# Protein levels across ten human cancer cell lines of different lineages [1-226 of 7242]

Ten human cancer cell lines were profiled by whole-cell proteomics: breast (MCF7), epidermoid carcinoma (A431), lung (NCI-H2030, NCI-H1975), melanoma (SK-MEL-2, SK-MEL-147, BLM), liposarcoma (LPS141) and leukemia (K562, Jurkat). The panel was chosen to span high and low expression of CDS1. CDS1 and its paralog CDS2 convert phosphatidic acid into CDP-diacylglycerol, the precursor of phosphatidylinositol and cardiolipin. Cancers that lack CDS1 are thought to depend on CDS2 to survive.

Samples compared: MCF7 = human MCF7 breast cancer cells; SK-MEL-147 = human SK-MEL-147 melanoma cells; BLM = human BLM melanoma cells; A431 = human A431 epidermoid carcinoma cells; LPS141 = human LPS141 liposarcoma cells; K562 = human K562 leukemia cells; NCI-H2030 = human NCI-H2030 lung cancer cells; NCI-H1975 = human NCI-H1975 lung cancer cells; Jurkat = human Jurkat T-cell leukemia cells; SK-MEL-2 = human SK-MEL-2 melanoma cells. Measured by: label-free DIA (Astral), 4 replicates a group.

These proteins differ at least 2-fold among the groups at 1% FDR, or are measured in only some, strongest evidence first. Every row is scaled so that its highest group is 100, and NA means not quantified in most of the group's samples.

| gene name | accession | MCF7 | SK-MEL-147 | BLM | A431 | LPS141 | K562 | NCI-H2030 | NCI-H1975 | Jurkat | SK-MEL-2 |
| --- | --- | --- | --- | --- | --- | --- | --- | --- | --- | --- | --- |
| H1-5 | P16401 | 57 | 28 | 42 | 63 | 72 | 30 | <1 | 42 | 100 | 23 |
| PRDX2 | P32119 | 82 | <1 | 17 | 65 | 27 | 96 | 100 | 85 | 49 | 3 |
| MT2A/MT1E/MT1G/… | P02795 | <1 | 100 | 66 | 11 | 13 | <1 | 25 | 15 | <1 | 9 |
| STARD10 | Q9Y365 | 100 | <1 | NA | 2 | <1 | 1 | <1 | <1 | <1 | <1 |
| ANXA1 | P04083 | <1 | 62 | 22 | 36 | 65 | 71 | 62 | 100 | 31 | 16 |
| TAGLN | Q01995 | 10 | 12 | 3 | 1 | 53 | NA | 1 | 100 | NA | <1 |
| ADA | P00813 | <1 | 1 | <1 | 5 | 2 | <1 | 21 | 2 | 100 | 3 |
| CD44 | P16070 | 2 | 55 | 100 | 12 | 35 | <1 | 6 | 46 | <1 | 27 |
| AKR1B1 | P15121 | NA | 7 | 15 | 21 | 9 | <1 | 33 | 100 | 11 | 13 |
| CORO1A | P31146 | 9 | 4 | NA | <1 | 1 | 3 | 5 | <1 | 100 | <1 |
| VIM | P08670 | <1 | 100 | 47 | <1 | 55 | 20 | 43 | 44 | 18 | 52 |
| LGALS3 | P17931 | 100 | 2 | 6 | 9 | 5 | <1 | NA | 23 | NA | 78 |
| ARHGDIB | P52566 | NA | <1 | 2 | 7 | 16 | 5 | NA | <1 | 100 | <1 |
| ANXA6 | P08133 | 46 | 56 | 75 | NA | 97 | 3 | 70 | 11 | 100 | <1 |
| CPS1 | P31327 | NA | 1 | 2 | 3 | 2 | <1 | 100 | 3 | NA | 3 |
| PSMB9 | P28065 | <1 | 15 | 3 | 50 | 13 | 1 | 100 | 42 | 63 | 20 |
| KRT18 | P05783 | 100 | <1 | <1 | 41 | <1 | 7 | 4 | 26 | NA | <1 |
| FSCN1 | Q16658 | 5 | 23 | 17 | 87 | 50 | 100 | 91 | 79 | <1 | 4 |
| CPNE1 | Q99829 | 26 | 64 | <1 | 83 | 32 | 20 | 100 | 63 | 34 | 48 |
| UGDH | O60701 | 100 | 5 | 4 | 7 | 5 | 2 | 15 | 14 | 1 | 11 |
| CBS | P35520 | 37 | 2 | <1 | 8 | 11 | 100 | 7 | 6 | 4 | 3 |
| HSPB1 | P04792 | 100 | 7 | 6 | 11 | 9 | 14 | 17 | 35 | <1 | 9 |
| EHD2 | Q9NZN4 | 1 | 26 | 69 | 38 | 44 | 11 | 42 | 100 | NA | 2 |
| S100A6 | P06703 | 9 | 33 | 100 | 29 | 16 | 1 | 40 | 55 | NA | 41 |
| CMBL | Q96DG6 | 25 | 1 | 12 | 27 | 2 | 100 | 19 | 17 | NA | <1 |
| ITGA3 | P26006 | 13 | 49 | 33 | 100 | 63 | NA | 20 | 32 | 1 | 17 |
| EGFR | P00533 | <1 | 2 | 5 | 100 | 4 | NA | 2 | 1 | NA | NA |
| ANXA3 | P12429 | 38 | 44 | 2 | 47 | 29 | 10 | 1 | 100 | 7 | NA |
| KRT8 | P05787 | 100 | <1 | <1 | 31 | <1 | 8 | 3 | 25 | <1 | <1 |
| SLC16A1 | P53985 | 1 | 19 | 21 | 100 | 29 | 50 | 11 | 30 | 21 | 25 |
| LCP1 | P13796 | <1 | 23 | NA | 36 | 56 | 21 | <1 | NA | 100 | 6 |
| HSPA2 | P54652 | 5 | 2 | 1 | 7 | 3 | NA | 4 | 15 | <1 | 100 |
| PLS3 | P13797 | NA | 8 | 24 | 37 | 42 | NA | 92 | 100 | 1 | 22 |
| FABP5 | Q01469 | 5 | 41 | <1 | 16 | 29 | 13 | 46 | 67 | 100 | 66 |
| CAV1 | Q03135 | 5 | 21 | 45 | 58 | 25 | NA | 43 | 100 | <1 | 10 |
| IGF2BP2 | Q9Y6M1 | 6 | 57 | 44 | 80 | 69 | 43 | 20 | 39 | 2 | 100 |
| JUP | P14923 | 44 | 5 | NA | 100 | 8 | 6 | 4 | 9 | 1 | 1 |
| CTH | P32929 | 2 | 3 | 4 | 15 | 6 | 65 | 100 | 10 | 6 | 16 |
| GNG12 | Q9UBI6 | 12 | 100 | 88 | 47 | 85 | 2 | 47 | 72 | NA | 58 |
| SQOR | Q9Y6N5 | 25 | 2 | NA | 48 | 5 | NA | 100 | 4 | 38 | 13 |
| RCN1 | Q15293 | 5 | 45 | 43 | 60 | 33 | 2 | 7 | 100 | 12 | 41 |
| H2BC26/H2BC20P/H2BC19P | Q8N257 | 6 | 9 | 2 | 14 | 2 | 100 | 3 | 4 | 4 | 2 |
| CDK4 | P11802 | 7 | 8 | 4 | 4 | 100 | 2 | 2 | 4 | 2 | 4 |
| FKBP10 | Q96AY3 | 2 | 63 | 36 | NA | 50 | NA | 100 | 24 | NA | 13 |
| NUCB1 | Q02818 | 63 | 100 | 59 | 23 | 26 | 14 | 47 | 14 | 2 | 47 |
| OTUB1 | Q96FW1 | 100 | 92 | 56 | 59 | 59 | 58 | 64 | 83 | 1 | 42 |
| MAP1B | P46821 | 3 | 76 | 49 | NA | 100 | 51 | 4 | 21 | NA | 2 |
| SERPINH1 | P50454 | 37 | 43 | 29 | 21 | 54 | 18 | 28 | 100 | <1 | NA |
| DBN1 | Q16643 | 50 | 100 | 79 | 2 | 80 | 35 | 62 | 32 | 85 | 14 |
| IDH2 | P48735 | 100 | 2 | 6 | 8 | 12 | 14 | 30 | 21 | 58 | 4 |
| PNP | P00491 | 45 | 63 | 31 | 32 | 40 | 58 | 66 | 47 | 100 | 2 |
| UAP1 | Q16222 | 2 | 70 | 100 | 22 | 48 | 53 | 19 | 49 | 23 | 9 |
| CD63 | P08962 | 35 | 34 | 26 | 38 | 37 | 18 | 8 | 9 | 2 | 100 |
| NES | P48681 | 2 | 88 | 100 | NA | 21 | 11 | 2 | 36 | NA | 12 |
| ITGB5 | P18084 | 4 | 3 | 3 | 5 | 5 | 2 | 11 | 6 | 100 | 14 |
| RPL22L1 | Q6P5R6 | 7 | 59 | 2 | 7 | 2 | NA | 25 | 5 | 4 | 100 |
| PIP4K2C | Q8TBX8 | 12 | 4 | 4 | 7 | 100 | 5 | 6 | 5 | 3 | 6 |
| DPYSL2 | Q16555 | 36 | 87 | 57 | 20 | 100 | 3 | 87 | 80 | 75 | 76 |
| ALDH1B1 | P30837 | 42 | 30 | 43 | 41 | 40 | 70 | 3 | 97 | 12 | 100 |
| PLOD3 | O60568 | 44 | 42 | 16 | 41 | 35 | 32 | 41 | 45 | 3 | 100 |
| ATP1B1 | P05026 | 42 | 9 | 17 | 100 | 20 | 1 | 24 | 19 | 1 | 27 |
| CKB | P12277 | 2 | 2 | NA | NA | 21 | 100 | 2 | 2 | NA | 1 |
| EPPK1 | P58107 | 100 | NA | NA | 12 | <1 | 10 | NA | 8 | NA | NA |
| ITGA6 | P23229 | 4 | 26 | 64 | 100 | 51 | NA | 33 | 23 | 3 | 43 |
| PGM1 | P36871 | 3 | 46 | 43 | 66 | 49 | NA | 100 | 97 | 37 | 75 |
| PLOD1 | Q02809 | 12 | 29 | 34 | 56 | 100 | 16 | 45 | 75 | 3 | 35 |
| UBE2T | Q9NPD8 | 12 | 100 | 19 | 12 | 34 | 8 | 27 | 15 | 3 | 29 |
| TAX1BP3 | O14907 | 83 | 81 | 100 | 42 | 49 | 3 | 41 | 62 | 17 | 14 |
| FERMT2 | Q96AC1 | 39 | 66 | 82 | 10 | 77 | 3 | 95 | 100 | 7 | 41 |
| ACAA2 | P42765 | 68 | 18 | 28 | 3 | 52 | 27 | 100 | 80 | 28 | 45 |
| CDK6 | Q00534 | 3 | 23 | 19 | 13 | 32 | 32 | 21 | 8 | 100 | 11 |
| CAPG | P40121 | 26 | NA | 44 | 24 | 12 | 28 | <1 | 63 | 91 | 100 |
| MPP1 | Q00013 | NA | 5 | 4 | 4 | 4 | 100 | 3 | 19 | 26 | 14 |
| SORT1 | Q99523 | 13 | 4 | NA | 25 | 9 | 22 | 12 | 2 | 14 | 100 |
| MYOF | Q9NZM1 | 35 | 21 | 19 | 20 | 27 | NA | 100 | 29 | 3 | 12 |
| STAT5A/STAT5B | P42229 | 4 | 4 | 5 | 8 | 5 | 100 | 8 | 10 | 5 | 3 |
| AHNAK | Q09666 | 31 | 46 | 80 | 26 | 86 | 19 | 24 | 100 | 3 | 15 |
| TCEAL4 | Q96EI5 | 80 | 27 | 21 | 28 | 19 | 2 | 100 | 60 | 15 | 33 |
| TGM2 | P21980 | 4 | 24 | 5 | 36 | 15 | 33 | 100 | 12 | NA | 7 |
| ASPH | Q12797 | 18 | 41 | 35 | 41 | 100 | 15 | 98 | 69 | 4 | 24 |
| CTTN | Q14247 | 35 | 33 | 41 | 100 | 63 | 29 | 28 | 71 | 2 | 85 |
| GSTP1 | P09211 | <1 | 28 | 21 | 53 | 29 | 76 | 40 | 100 | 28 | 20 |
| NHERF1 | O14745 | 100 | 4 | 5 | 13 | 10 | 7 | 6 | 10 | 20 | 6 |
| CKAP4 | Q07065 | 31 | 75 | 79 | 85 | 100 | NA | 41 | 35 | 4 | 21 |
| PTPN6 | P29350 | 20 | NA | NA | 11 | NA | 1 | 14 | 5 | 100 | NA |
| NDRG1 | Q92597 | 22 | 28 | 29 | 73 | 76 | 3 | 4 | 100 | 11 | 25 |
| EML2 | O95834 | 40 | 21 | 24 | 81 | 39 | 61 | 100 | 4 | 40 | 35 |
| SLC1A4 | P43007 | 4 | 5 | 11 | 11 | 23 | 29 | 17 | 3 | 24 | 100 |
| BLVRB | P30043 | 36 | 4 | 11 | 33 | 16 | 100 | 46 | 9 | 6 | 10 |
| HLA-B | P01889 | NA | 28 | 4 | 55 | 100 | NA | 19 | 67 | 21 | 3 |
| FNBP1 | Q96RU3 | 19 | 8 | 21 | 4 | 14 | 7 | 18 | 29 | 100 | 11 |
| HSPA1A/HSPA1B | P0DMV8 | 79 | 19 | 18 | 100 | 12 | 90 | 61 | 60 | 3 | 25 |
| LANCL2 | Q9NS86 | 5 | 5 | 7 | 100 | 9 | 4 | 6 | 9 | 4 | 8 |
| CRABP2 | P29373 | 100 | <1 | <1 | 2 | 3 | NA | NA | 6 | NA | NA |
| ERMP1 | Q7Z2K6 | 100 | 6 | 12 | 53 | 11 | 22 | 7 | 32 | 3 | 36 |
| HMOX1 | P09601 | 3 | 6 | 10 | 5 | 15 | NA | 100 | 20 | NA | 2 |
| SFN | P31947 | 32 | NA | NA | 100 | 3 | <1 | 45 | 29 | NA | NA |
| GPD2 | P43304 | 100 | 41 | 65 | 72 | 58 | 22 | 98 | 48 | 4 | 43 |
| CSRP1 | P21291 | 56 | 100 | 59 | 17 | 35 | 4 | 33 | 21 | 7 | 39 |
| LMNA | P02545 | 32 | 57 | 55 | 32 | 40 | 31 | 48 | 100 | <1 | 51 |
| FTH1 | P02794 | 23 | 34 | 22 | 36 | 11 | 100 | 45 | 27 | 10 | 4 |
| P4HA2 | O15460 | 30 | 35 | 28 | 43 | 100 | 4 | 38 | 52 | NA | 22 |
| RAC2 | P15153 | NA | 8 | 4 | 18 | 28 | 25 | NA | 21 | 100 | <1 |
| FHL2 | Q14192 | 3 | 80 | 64 | 37 | 100 | 12 | 28 | 7 | 6 | 33 |
| CTNNB1 | P35222 | 28 | 62 | 5 | 100 | 70 | NA | 18 | 24 | 5 | 13 |
| LGALS3BP | Q08380 | 48 | 44 | 49 | 98 | 43 | NA | 2 | 44 | NA | 100 |
| STK10 | O94804 | 26 | 30 | 35 | 26 | 50 | 4 | 23 | 25 | 14 | 100 |
| CA2 | P00918 | 100 | NA | NA | 50 | 5 | NA | 26 | NA | NA | 1 |
| PSAT1 | Q9Y617 | 5 | 81 | 61 | 57 | 58 | 98 | NA | 72 | 100 | 75 |
| TMEM205 | Q6UW68 | 100 | 6 | 4 | 26 | 14 | 11 | 65 | 39 | 14 | 14 |
| CORO1B | Q9BR76 | 85 | 47 | 40 | 36 | 46 | 30 | 36 | 100 | 3 | 31 |
| ASNS | P08243 | 9 | 14 | 15 | 19 | 14 | 100 | 15 | 9 | 5 | 6 |
| KANK2 | Q63ZY3 | 12 | 27 | 19 | 11 | 100 | 5 | 50 | 58 | 6 | 14 |
| SYNJ2BP | P57105 | 54 | 45 | 34 | 100 | 28 | 5 | 55 | 67 | 11 | 50 |
| HSPA1L/HSPA1A/HSPA1B | P34931 | 70 | 17 | 15 | 100 | 10 | 88 | 56 | 68 | 3 | 22 |
| SH3PXD2B | A1X283 | 24 | 59 | 14 | 3 | 100 | NA | 71 | 22 | 11 | 75 |
| FTL | P02792 | 6 | 87 | 100 | 48 | 13 | 88 | 22 | 15 | 5 | 6 |
| RUNX1 | Q01196 | 3 | 51 | 16 | 11 | 25 | 28 | 4 | 12 | 100 | 8 |
| ARRB1 | P49407 | 100 | 5 | 34 | 25 | 16 | 75 | 19 | 81 | 18 | 32 |
| HSD17B11 | Q8NBQ5 | 6 | 43 | 66 | 5 | 41 | 43 | 57 | 42 | 25 | 100 |
| CRIP2 | P52943 | 100 | 9 | 17 | NA | NA | 2 | 13 | 14 | NA | 7 |
| ACTN1 | P12814 | 29 | 52 | 53 | 95 | 55 | 6 | 47 | 100 | 5 | 40 |
| VCL | P18206 | 18 | 56 | 81 | 52 | 100 | 70 | 65 | 80 | 5 | 27 |
| CAVIN1 | Q6NZI2 | NA | 27 | 67 | 58 | 34 | 15 | 71 | 100 | NA | 5 |
| G6PD | P11413 | 100 | 7 | 11 | 13 | 5 | 20 | 31 | 19 | 14 | 11 |
| FNDC3B | Q53EP0 | 11 | 48 | 47 | 66 | 100 | 18 | 81 | 55 | 4 | 53 |
| BAIAP2 | Q9UQB8 | 64 | 31 | 34 | 100 | 76 | 36 | 33 | 42 | 5 | 28 |
| GSTM3 | P21266 | 100 | 4 | <1 | 9 | 43 | 1 | NA | 15 | 21 | 3 |
| PPP3CA | Q08209 | 100 | 32 | 56 | 46 | 72 | 4 | 18 | 74 | 8 | 43 |
| ALDH6A1 | Q02252 | 100 | 5 | 20 | 81 | 9 | 12 | 15 | 27 | 19 | 18 |
| CTNNA1 | P35221 | 81 | 54 | 24 | 100 | 62 | 15 | 34 | 45 | 5 | 29 |
| FAM107B | Q9H098 | 12 | NA | 15 | 13 | 18 | 2 | 100 | 8 | 24 | 10 |
| L1RE1 | Q9UN81 | 100 | 5 | 1 | 41 | 2 | 7 | 4 | 12 | NA | 12 |
| MELTF | P08582 | NA | 42 | 3 | 9 | 4 | 1 | 4 | 25 | NA | 100 |
| CPT1A | P50416 | 100 | NA | NA | 22 | 42 | 19 | 93 | 62 | 81 | 5 |
| CD151 | P48509 | 25 | 100 | 98 | 44 | 32 | 6 | 29 | 44 | 5 | 27 |
| DDAH2 | O95865 | 100 | 29 | 25 | 5 | 14 | 33 | 94 | 38 | 28 | 11 |
| IGF2BP1 | Q9NZI8 | NA | 16 | 9 | NA | 57 | 100 | 2 | NA | 17 | NA |
| CRIP1 | P50238 | <1 | NA | 2 | NA | NA | NA | 100 | 6 | 14 | NA |
| CSRP2 | Q16527 | 2 | 100 | 9 | 45 | 59 | 2 | 18 | 17 | 2 | 14 |
| MPRIP | Q6WCQ1 | 16 | 30 | 23 | 18 | 59 | 7 | 44 | 100 | 5 | 17 |
| PKN2 | Q16513 | 15 | 36 | 25 | 100 | 31 | 6 | 20 | 23 | 6 | 16 |
| APPL2 | Q8NEU8 | 12 | 6 | 5 | 5 | 100 | 2 | 3 | 3 | NA | 10 |
| PHGDH | O43175 | 8 | 31 | 27 | 100 | 90 | 63 | <1 | 10 | 67 | 36 |
| HMGN5 | P82970 | 14 | 86 | 10 | 3 | 73 | 81 | 33 | 13 | 88 | 100 |
| POGLUT2 | Q6UW63 | 5 | 28 | 21 | 13 | 100 | 11 | 16 | 25 | 14 | NA |
| PPFIBP1 | Q86W92 | 18 | 67 | 52 | 44 | 97 | 5 | 52 | 46 | 18 | 100 |
| OAS3 | Q9Y6K5 | 14 | 10 | 6 | 100 | 45 | NA | 50 | 27 | 18 | 38 |
| PSMB10 | P40306 | 9 | 4 | 7 | 100 | 16 | 5 | 12 | 23 | 92 | 16 |
| CNN3 | Q15417 | NA | 71 | 29 | 83 | 100 | 1 | 19 | 22 | 2 | 27 |
| DCTN2 | Q13561 | 11 | 9 | 7 | 6 | 100 | 7 | 9 | 8 | 6 | 7 |
| CASK | O14936 | 40 | 21 | 16 | 35 | 19 | 4 | 18 | 100 | 11 | 36 |
| CD59 | P13987 | 21 | 62 | 100 | 44 | 42 | 20 | 15 | 76 | 3 | 36 |
| PDP1 | Q9P0J1 | 44 | 100 | 51 | 90 | 78 | 5 | 92 | 84 | 36 | 79 |
| PDLIM7 | Q9NR12 | 31 | 100 | 57 | 26 | 75 | 28 | 27 | 53 | 6 | 24 |
| NAPRT | Q6XQN6 | 32 | NA | 15 | 66 | 12 | 76 | 100 | 20 | 60 | 2 |
| EVL | Q9UI08 | 12 | 3 | 3 | NA | 2 | 3 | 4 | 3 | 100 | NA |
| SLC25A13 | Q9UJS0 | 56 | 31 | 30 | 38 | 25 | 56 | 57 | 57 | 6 | 100 |
| PYGL | P06737 | 29 | 31 | NA | 29 | 13 | 6 | 66 | 100 | NA | 66 |
| ECH1 | Q13011 | 100 | 34 | 32 | 30 | 32 | 37 | NA | 2 | 99 | 37 |
| MSN | P26038 | NA | 72 | 78 | 47 | 88 | 77 | 64 | 100 | 6 | 42 |
| AKAP12 | Q02952 | NA | 35 | 10 | NA | 18 | NA | 100 | 1 | NA | 8 |
| AK4 | P27144 | 22 | 40 | 72 | 66 | 37 | 21 | 79 | 100 | 24 | 6 |
| BAG2 | O95816 | 6 | 63 | 62 | 79 | 57 | 66 | 78 | 52 | 100 | 13 |
| NPC2 | P61916 | 7 | 12 | 14 | 100 | 21 | 6 | 17 | 22 | 10 | 37 |
| ATL3 | Q6DD88 | 46 | 55 | 100 | 2 | 61 | 28 | 68 | 84 | 56 | 41 |
| ISYNA1 | Q9NPH2 | 27 | NA | NA | NA | 3 | 58 | 100 | 12 | NA | 36 |
| WASL | O00401 | 60 | 32 | 36 | 68 | 31 | 23 | 59 | 46 | 5 | 100 |
| AHNAK2 | Q8IVF2 | 4 | 74 | 100 | NA | 65 | NA | 68 | 90 | NA | 65 |
| LGALS1 | P09382 | 7 | 81 | 86 | 11 | 88 | 28 | 73 | 100 | 3 | 82 |
| BSG | P35613 | 6 | 36 | 38 | 100 | 35 | 41 | 19 | 49 | 24 | 28 |
| NFIC | P08651 | 64 | 82 | 95 | 72 | 83 | 34 | 82 | 100 | 4 | 33 |
| PTMS | P20962 | 55 | 54 | 66 | 20 | 100 | 48 | 92 | 74 | 5 | 46 |
| DYNC1LI2 | O43237 | 40 | 59 | 48 | 34 | 43 | 6 | 100 | 34 | 8 | 43 |
| FHL3 | Q13643 | 5 | 16 | 16 | 18 | 16 | 100 | 10 | 13 | 9 | 6 |
| COTL1 | Q14019 | 7 | 39 | 58 | 49 | 49 | 18 | 60 | 100 | 37 | 24 |
| ERG28 | Q9UKR5 | 91 | 25 | 32 | 100 | 17 | 6 | 51 | 27 | 45 | 22 |
| MARCKS | P29966 | 75 | 61 | 22 | 40 | 65 | 6 | 100 | 44 | NA | 42 |
| PLEC | Q15149 | 48 | 46 | 45 | 40 | 100 | 9 | 27 | 68 | 7 | 34 |
| SEPTIN6 | Q14141 | NA | 8 | 3 | 5 | 12 | 21 | 42 | 54 | 100 | 15 |
| ANXA5 | P08758 | 14 | 28 | 28 | 14 | 59 | 12 | 23 | 34 | 4 | 100 |
| PYGB | P11216 | 38 | 41 | 12 | 9 | 44 | 7 | 32 | 53 | 14 | 100 |
| ARG2 | P78540 | NA | 33 | 100 | 6 | 20 | 47 | 10 | 65 | 14 | 38 |
| BASP1 | P80723 | 69 | 11 | 10 | 4 | 25 | NA | 100 | 23 | NA | 1 |
| NCEH1 | Q6PIU2 | 12 | 32 | 53 | 56 | 26 | 5 | 100 | 41 | 7 | 18 |
| UPP1 | Q16831 | NA | 3 | 8 | 52 | 31 | NA | 72 | 46 | NA | 100 |
| LDHB | P07195 | 3 | 84 | 74 | 45 | 73 | 66 | 75 | 66 | 100 | 82 |
| PGM2L1 | Q6PCE3 | 5 | 14 | 9 | 3 | 13 | 4 | 6 | 100 | 22 | NA |
| ISOC1 | Q96CN7 | 100 | 11 | 12 | 15 | 20 | 21 | 20 | 7 | 23 | 19 |
| GAA | P10253 | 100 | 11 | 3 | 47 | 21 | 2 | 42 | 33 | 30 | 22 |
| LTA4H | P09960 | 16 | 10 | 15 | 26 | 100 | 7 | 24 | 11 | 13 | 19 |
| SPARC | P09486 | NA | 72 | 98 | NA | 100 | 2 | NA | 26 | NA | 43 |
| PFKM | P08237 | 7 | 13 | 8 | 9 | 100 | 5 | 9 | 5 | <1 | 14 |
| STEAP3 | Q658P3 | 24 | 100 | 47 | 17 | 17 | 12 | 23 | 25 | NA | 3 |
| IRF2BPL | Q9H1B7 | 34 | 7 | 13 | 39 | 9 | 12 | 100 | 35 | 15 | 23 |
| AXL | P30530 | NA | 56 | 100 | 48 | 59 | NA | 9 | 21 | NA | 3 |
| PRKAR1B | P31321 | 59 | 59 | 33 | 71 | 3 | 15 | 50 | 100 | 66 | 12 |
| GBA1 | P04062 | 52 | 33 | 89 | 24 | 46 | 6 | 55 | 57 | 5 | 100 |
| B4GALNT1 | Q00973 | 1 | 2 | 2 | NA | 100 | 2 | 4 | 1 | NA | NA |
| EBP | Q15125 | 83 | 35 | 22 | 95 | 4 | 59 | 19 | 75 | 100 | 37 |
| NNMT | P40261 | NA | 52 | 51 | NA | 80 | 3 | 26 | 100 | NA | 8 |
| ECE1 | P42892 | 41 | 15 | 62 | 27 | 96 | 7 | 48 | 100 | 14 | 20 |
| BAG3 | O95817 | 100 | 38 | 30 | 57 | 43 | 13 | 53 | 57 | 8 | 17 |
| RBM10 | P98175 | 77 | 75 | 64 | 91 | 60 | 100 | 47 | 7 | 89 | 68 |
| ATP2B4 | P23634 | 6 | 64 | 29 | 13 | 80 | 38 | 23 | 100 | 75 | 68 |
| NEK9 | Q8TD19 | 7 | 51 | 69 | 100 | 26 | 35 | 83 | 51 | 58 | 65 |
| NT5C2 | P49902 | 100 | 12 | 10 | 43 | 16 | 7 | 20 | 26 | 13 | 21 |
| DTX3L | Q8TDB6 | 17 | 18 | 17 | 100 | 27 | 6 | NA | 26 | 21 | 58 |
| SYNM | O15061 | NA | 4 | 13 | NA | 100 | NA | 48 | 13 | NA | 43 |
| TUBB3 | Q13509 | 49 | 36 | 46 | 5 | 8 | 26 | 44 | 100 | NA | 25 |
| SNAP29 | O95721 | 20 | 14 | 13 | 36 | 22 | 100 | 22 | 21 | 23 | 7 |
| MYO1D | O94832 | 100 | 9 | NA | 96 | 34 | 82 | 4 | NA | 19 | 73 |
| DNPEP | Q9ULA0 | 100 | 18 | 27 | 30 | 7 | 29 | 30 | 29 | 33 | 24 |
| ACSL4 | O60488 | NA | 28 | 24 | 21 | 17 | 7 | 14 | 100 | 15 | 27 |
| SQSTM1 | Q13501 | 18 | 29 | 41 | 70 | 88 | 19 | 18 | 16 | 8 | 100 |
| ASAH1 | Q13510 | 11 | 7 | 5 | 8 | 8 | 12 | 6 | 7 | 9 | 100 |
| SESN2 | P58004 | 10 | 5 | 6 | 20 | 27 | 100 | NA | 3 | 27 | 7 |
| AGL | P35573 | 13 | 8 | 21 | 100 | 33 | 32 | 21 | 18 | 36 | 28 |
| AKT1 | P31749 | 100 | 19 | 17 | 8 | 19 | 9 | 33 | 20 | 13 | 19 |
| TGOLN2 | O43493 | 61 | 35 | 100 | 8 | 55 | 18 | 69 | 63 | 12 | 40 |
| ALDH4A1 | P30038 | 50 | 10 | 7 | 19 | 8 | 38 | 100 | 28 | 20 | 18 |
| ACSS2 | Q9NR19 | 25 | 12 | 17 | 61 | 13 | 52 | 100 | 19 | 6 | 22 |
| STOM | P27105 | 65 | 37 | 30 | 15 | 57 | 15 | 8 | 61 | 31 | 100 |
| VAMP8 | Q9BV40 | 100 | NA | NA | 53 | 7 | 62 | NA | 28 | 1 | 2 |
| INPP4B | O15327 | 100 | 11 | 8 | 9 | 4 | NA | 4 | 7 | NA | 33 |
| ME2 | P23368 | 8 | 33 | 52 | 50 | 18 | 24 | 54 | 40 | 100 | 59 |

Known lineage markers peak in the expected lines. Keratins 8 and 18, STARD10 and UGDH peak in luminal MCF7 breast cells, EGFR in A431, which carries an EGFR amplification, and the leukocyte proteins coronin-1A, ARHGDIB and adenosine deaminase in Jurkat T cells. CPS1 is essentially confined to NCI-H2030, and vimentin is lowest in the epithelial MCF7 and A431 lines. The panel mixes adherent solid-tumour lines with suspension leukemia lines, so many differences reflect lineage rather than CDS1 status. Each line comes from a single individual, so its replicates are repeat cultures of that line from two independent experiments, not separate patients.